Human plasma lipids over four hours after a borage-oil (GLA) meal or a control-fat meal

Healthy adults took part in a blinded, placebo-controlled crossover trial. On separate test days they ate a meal containing either borage oil, which is rich in gamma-linolenic acid (GLA, 18:3n-6), or a control fat blended from corn, safflower, sunflower and olive oils. Plasma taken before the meal and 2 and 4 hours after it was extracted with methanol/MTBE and profiled by reversed-phase LC-MS in positive mode on a QTOF instrument. Dietary fat reaches the blood mainly as triacylglycerols carried in chylomicrons, so meal-derived fatty acids appear in circulating TG species within hours.

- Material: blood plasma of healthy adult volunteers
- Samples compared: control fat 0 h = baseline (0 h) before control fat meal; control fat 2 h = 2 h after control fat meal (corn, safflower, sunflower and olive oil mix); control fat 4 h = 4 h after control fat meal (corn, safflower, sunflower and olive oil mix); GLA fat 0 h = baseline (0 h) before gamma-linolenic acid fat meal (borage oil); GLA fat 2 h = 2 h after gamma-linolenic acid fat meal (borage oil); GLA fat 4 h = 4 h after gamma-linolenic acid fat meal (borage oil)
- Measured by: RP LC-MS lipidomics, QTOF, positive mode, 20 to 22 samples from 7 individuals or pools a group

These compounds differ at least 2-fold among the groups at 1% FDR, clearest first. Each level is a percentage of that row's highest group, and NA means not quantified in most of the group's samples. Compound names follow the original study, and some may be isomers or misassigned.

{"compound": "TG 54:9", "control fat 0 h": "<1", "control fat 2 h": "<1", "control fat 4 h": "<1", "GLA fat 0 h": "<1", "GLA fat 2 h": 71, "GLA fat 4 h": 100}
{"compound": "TG 48:6", "control fat 0 h": "<1", "control fat 2 h": "<1", "control fat 4 h": "<1", "GLA fat 0 h": "<1", "GLA fat 2 h": 100, "GLA fat 4 h": 74}
{"compound": "TG 48:5", "control fat 0 h": "<1", "control fat 2 h": 19, "control fat 4 h": 11, "GLA fat 0 h": "<1", "GLA fat 2 h": 100, "GLA fat 4 h": 74}
{"compound": "TG 42:2", "control fat 0 h": "<1", "control fat 2 h": 100, "control fat 4 h": 58, "GLA fat 0 h": "<1", "GLA fat 2 h": 100, "GLA fat 4 h": 52}
{"compound": "TG 60:6", "control fat 0 h": 1, "control fat 2 h": 2, "control fat 4 h": 1, "GLA fat 0 h": 1, "GLA fat 2 h": 100, "GLA fat 4 h": 84}
{"compound": "TG 60:4", "control fat 0 h": "<1", "control fat 2 h": 3, "control fat 4 h": 3, "GLA fat 0 h": "<1", "GLA fat 2 h": 100, "GLA fat 4 h": 75}
{"compound": "TG 58:5", "control fat 0 h": 2, "control fat 2 h": 3, "control fat 4 h": 3, "GLA fat 0 h": 2, "GLA fat 2 h": 100, "GLA fat 4 h": 75}
{"compound": "TG 60:5", "control fat 0 h": "<1", "control fat 2 h": 4, "control fat 4 h": 2, "GLA fat 0 h": "<1", "GLA fat 2 h": 100, "GLA fat 4 h": 83}
{"compound": "TG 58:4", "control fat 0 h": 1, "control fat 2 h": 2, "control fat 4 h": 1, "GLA fat 0 h": 2, "GLA fat 2 h": 100, "GLA fat 4 h": 68}
{"compound": "TG 42:3", "control fat 0 h": "<1", "control fat 2 h": 28, "control fat 4 h": 14, "GLA fat 0 h": "<1", "GLA fat 2 h": 100, "GLA fat 4 h": 68}
{"compound": "TG 54:8", "control fat 0 h": "<1", "control fat 2 h": 4, "control fat 4 h": 3, "GLA fat 0 h": 1, "GLA fat 2 h": 100, "GLA fat 4 h": 99}
{"compound": "TG 56:10", "control fat 0 h": 2, "control fat 2 h": 2, "control fat 4 h": 2, "GLA fat 0 h": 2, "GLA fat 2 h": 62, "GLA fat 4 h": 100}
{"compound": "TG 62:4", "control fat 0 h": "<1", "control fat 2 h": 4, "control fat 4 h": 2, "GLA fat 0 h": "<1", "GLA fat 2 h": 100, "GLA fat 4 h": 75}
{"compound": "TG 48:4", "control fat 0 h": 2, "control fat 2 h": 65, "control fat 4 h": 45, "GLA fat 0 h": 2, "GLA fat 2 h": 100, "GLA fat 4 h": 80}
{"compound": "TG 42:1", "control fat 0 h": 2, "control fat 2 h": 100, "control fat 4 h": 59, "GLA fat 0 h": 2, "GLA fat 2 h": 61, "GLA fat 4 h": 33}
{"compound": "TG 46:4", "control fat 0 h": "<1", "control fat 2 h": 54, "control fat 4 h": 34, "GLA fat 0 h": "<1", "GLA fat 2 h": 100, "GLA fat 4 h": 76}
{"compound": "TG 40:1", "control fat 0 h": 1, "control fat 2 h": 100, "control fat 4 h": 55, "GLA fat 0 h": 2, "GLA fat 2 h": 59, "GLA fat 4 h": 32}
{"compound": "TG 50:6", "control fat 0 h": 2, "control fat 2 h": 25, "control fat 4 h": 21, "GLA fat 0 h": 2, "GLA fat 2 h": 100, "GLA fat 4 h": 99}
{"compound": "TG 58:3", "control fat 0 h": 3, "control fat 2 h": 33, "control fat 4 h": 27, "GLA fat 0 h": 3, "GLA fat 2 h": 100, "GLA fat 4 h": 70}
{"compound": "TG 46:3", "control fat 0 h": 2, "control fat 2 h": 45, "control fat 4 h": 25, "GLA fat 0 h": 2, "GLA fat 2 h": 100, "GLA fat 4 h": 76}
{"compound": "TG 64:3", "control fat 0 h": 3, "control fat 2 h": 14, "control fat 4 h": 11, "GLA fat 0 h": 4, "GLA fat 2 h": 100, "GLA fat 4 h": 76}
{"compound": "TG 44:2", "control fat 0 h": 2, "control fat 2 h": 100, "control fat 4 h": 57, "GLA fat 0 h": 3, "GLA fat 2 h": 86, "GLA fat 4 h": 58}
{"compound": "TG 62:3", "control fat 0 h": 5, "control fat 2 h": 29, "control fat 4 h": 24, "GLA fat 0 h": 3, "GLA fat 2 h": 100, "GLA fat 4 h": 69}
{"compound": "DG 36:5", "control fat 0 h": 4, "control fat 2 h": 6, "control fat 4 h": 7, "GLA fat 0 h": 4, "GLA fat 2 h": 74, "GLA fat 4 h": 100}
{"compound": "TG 60:3", "control fat 0 h": 4, "control fat 2 h": 42, "control fat 4 h": 36, "GLA fat 0 h": 5, "GLA fat 2 h": 100, "GLA fat 4 h": 70}
{"compound": "TG 46:2", "control fat 0 h": 4, "control fat 2 h": 100, "control fat 4 h": 60, "GLA fat 0 h": 4, "GLA fat 2 h": 84, "GLA fat 4 h": 62}
{"compound": "TG 40:0", "control fat 0 h": 7, "control fat 2 h": 100, "control fat 4 h": 52, "GLA fat 0 h": 7, "GLA fat 2 h": 86, "GLA fat 4 h": 46}
{"compound": "TG 58:2", "control fat 0 h": 6, "control fat 2 h": 62, "control fat 4 h": 31, "GLA fat 0 h": 8, "GLA fat 2 h": 100, "GLA fat 4 h": 69}
{"compound": "TG 54:7", "control fat 0 h": 6, "control fat 2 h": 16, "control fat 4 h": 11, "GLA fat 0 h": 6, "GLA fat 2 h": 100, "GLA fat 4 h": 77}
{"compound": "TG 48:3", "control fat 0 h": 6, "control fat 2 h": 100, "control fat 4 h": 60, "GLA fat 0 h": 7, "GLA fat 2 h": 66, "GLA fat 4 h": 57}
{"compound": "TG 44:1", "control fat 0 h": 6, "control fat 2 h": 100, "control fat 4 h": 60, "GLA fat 0 h": 5, "GLA fat 2 h": 58, "GLA fat 4 h": 42}
{"compound": "TG 56:2", "control fat 0 h": 10, "control fat 2 h": 60, "control fat 4 h": 44, "GLA fat 0 h": 11, "GLA fat 2 h": 100, "GLA fat 4 h": 70}
{"compound": "TG 59:3", "control fat 0 h": 7, "control fat 2 h": 100, "control fat 4 h": 83, "GLA fat 0 h": 6, "GLA fat 2 h": 85, "GLA fat 4 h": 63}
{"compound": "TG 46:1", "control fat 0 h": 8, "control fat 2 h": 100, "control fat 4 h": 62, "GLA fat 0 h": 8, "GLA fat 2 h": 62, "GLA fat 4 h": 45}
{"compound": "TG 42:0", "control fat 0 h": 11, "control fat 2 h": 100, "control fat 4 h": 51, "GLA fat 0 h": 11, "GLA fat 2 h": 83, "GLA fat 4 h": 46}
{"compound": "TG 50:5", "control fat 0 h": 8, "control fat 2 h": 26, "control fat 4 h": 20, "GLA fat 0 h": 8, "GLA fat 2 h": 89, "GLA fat 4 h": 100}
{"compound": "TG 56:4", "control fat 0 h": 17, "control fat 2 h": 34, "control fat 4 h": 31, "GLA fat 0 h": 18, "GLA fat 2 h": 100, "GLA fat 4 h": 82}
{"compound": "TG 56:3", "control fat 0 h": 16, "control fat 2 h": 42, "control fat 4 h": 35, "GLA fat 0 h": 16, "GLA fat 2 h": 100, "GLA fat 4 h": 76}
{"compound": "TG 52:6", "control fat 0 h": 11, "control fat 2 h": 19, "control fat 4 h": 17, "GLA fat 0 h": 12, "GLA fat 2 h": 93, "GLA fat 4 h": 100}
{"compound": "TG 60:2", "control fat 0 h": 14, "control fat 2 h": 91, "control fat 4 h": 74, "GLA fat 0 h": 16, "GLA fat 2 h": 100, "GLA fat 4 h": 62}
{"compound": "TG 56:9", "control fat 0 h": 12, "control fat 2 h": 22, "control fat 4 h": 21, "GLA fat 0 h": 13, "GLA fat 2 h": 71, "GLA fat 4 h": 100}
{"compound": "TG 44:0", "control fat 0 h": 14, "control fat 2 h": 100, "control fat 4 h": 52, "GLA fat 0 h": 15, "GLA fat 2 h": 86, "GLA fat 4 h": 51}
{"compound": "TG 54:6", "control fat 0 h": 14, "control fat 2 h": 44, "control fat 4 h": 34, "GLA fat 0 h": 13, "GLA fat 2 h": 100, "GLA fat 4 h": 93}
{"compound": "TG 56:1", "control fat 0 h": 15, "control fat 2 h": 100, "control fat 4 h": 74, "GLA fat 0 h": 19, "GLA fat 2 h": 88, "GLA fat 4 h": 56}
{"compound": "DG 34:3", "control fat 0 h": 20, "control fat 2 h": 29, "control fat 4 h": 24, "GLA fat 0 h": 19, "GLA fat 2 h": 87, "GLA fat 4 h": 100}
{"compound": "TG 58:6", "control fat 0 h": 28, "control fat 2 h": 33, "control fat 4 h": 31, "GLA fat 0 h": 25, "GLA fat 2 h": 100, "GLA fat 4 h": 87}
{"compound": "TG 62:2", "control fat 0 h": 26, "control fat 2 h": 74, "control fat 4 h": 60, "GLA fat 0 h": 30, "GLA fat 2 h": 100, "GLA fat 4 h": 73}
{"compound": "LPC 18:3", "control fat 0 h": 18, "control fat 2 h": 20, "control fat 4 h": 18, "GLA fat 0 h": 22, "GLA fat 2 h": 60, "GLA fat 4 h": 100}
{"compound": "TG 58:1", "control fat 0 h": 26, "control fat 2 h": 100, "control fat 4 h": 83, "GLA fat 0 h": 29, "GLA fat 2 h": 79, "GLA fat 4 h": 54}
{"compound": "TG 52:5", "control fat 0 h": 21, "control fat 2 h": 37, "control fat 4 h": 32, "GLA fat 0 h": 22, "GLA fat 2 h": 95, "GLA fat 4 h": 100}
{"compound": "TG 54:5", "control fat 0 h": 26, "control fat 2 h": 100, "control fat 4 h": 79, "GLA fat 0 h": 27, "GLA fat 2 h": 77, "GLA fat 4 h": 70}
{"compound": "TG 54:4", "control fat 0 h": 29, "control fat 2 h": 100, "control fat 4 h": 77, "GLA fat 0 h": 29, "GLA fat 2 h": 61, "GLA fat 4 h": 58}
{"compound": "TG 51:5", "control fat 0 h": 11, "control fat 2 h": 37, "control fat 4 h": 25, "GLA fat 0 h": 15, "GLA fat 2 h": 53, "GLA fat 4 h": 100}
{"compound": "TG 59:2", "control fat 0 h": 31, "control fat 2 h": 100, "control fat 4 h": 92, "GLA fat 0 h": 33, "GLA fat 2 h": 72, "GLA fat 4 h": 61}
{"compound": "TG 64:2", "control fat 0 h": 36, "control fat 2 h": 59, "control fat 4 h": 56, "GLA fat 0 h": 34, "GLA fat 2 h": 100, "GLA fat 4 h": 87}
{"compound": "DG 36:4", "control fat 0 h": 28, "control fat 2 h": 59, "control fat 4 h": 60, "GLA fat 0 h": 29, "GLA fat 2 h": 84, "GLA fat 4 h": 100}
{"compound": "TG 54:3", "control fat 0 h": 38, "control fat 2 h": 100, "control fat 4 h": 77, "GLA fat 0 h": 39, "GLA fat 2 h": 71, "GLA fat 4 h": 49}
{"compound": "TG 48:2", "control fat 0 h": 22, "control fat 2 h": 100, "control fat 4 h": 68, "GLA fat 0 h": 26, "GLA fat 2 h": 63, "GLA fat 4 h": 53}
{"compound": "TG 54:2", "control fat 0 h": 33, "control fat 2 h": 100, "control fat 4 h": 65, "GLA fat 0 h": 35, "GLA fat 2 h": 76, "GLA fat 4 h": 54}
{"compound": "TG 57:2", "control fat 0 h": 33, "control fat 2 h": 100, "control fat 4 h": 75, "GLA fat 0 h": 34, "GLA fat 2 h": 95, "GLA fat 4 h": 74}
{"compound": "TG 54:1", "control fat 0 h": 34, "control fat 2 h": 100, "control fat 4 h": 70, "GLA fat 0 h": 35, "GLA fat 2 h": 94, "GLA fat 4 h": 62}

Highly unsaturated triacylglycerols such as TG 54:9, whose sum composition fits three 18:3 chains, were essentially not detected at baseline or after the control meal but rose after the borage-oil meal, as did DG 36:5. A set of shorter, more saturated TGs (TG 40:0, 42:1, 44:1) instead peaked 2 hours after the control fat. Species are annotated by sum composition only, so the exact fatty-acid chains and positions, including n-6 versus n-3 18:3, are not resolved. The 20–22 samples per group come from only seven volunteers, each tested on several separate days, so they are repeated measures rather than independent individuals.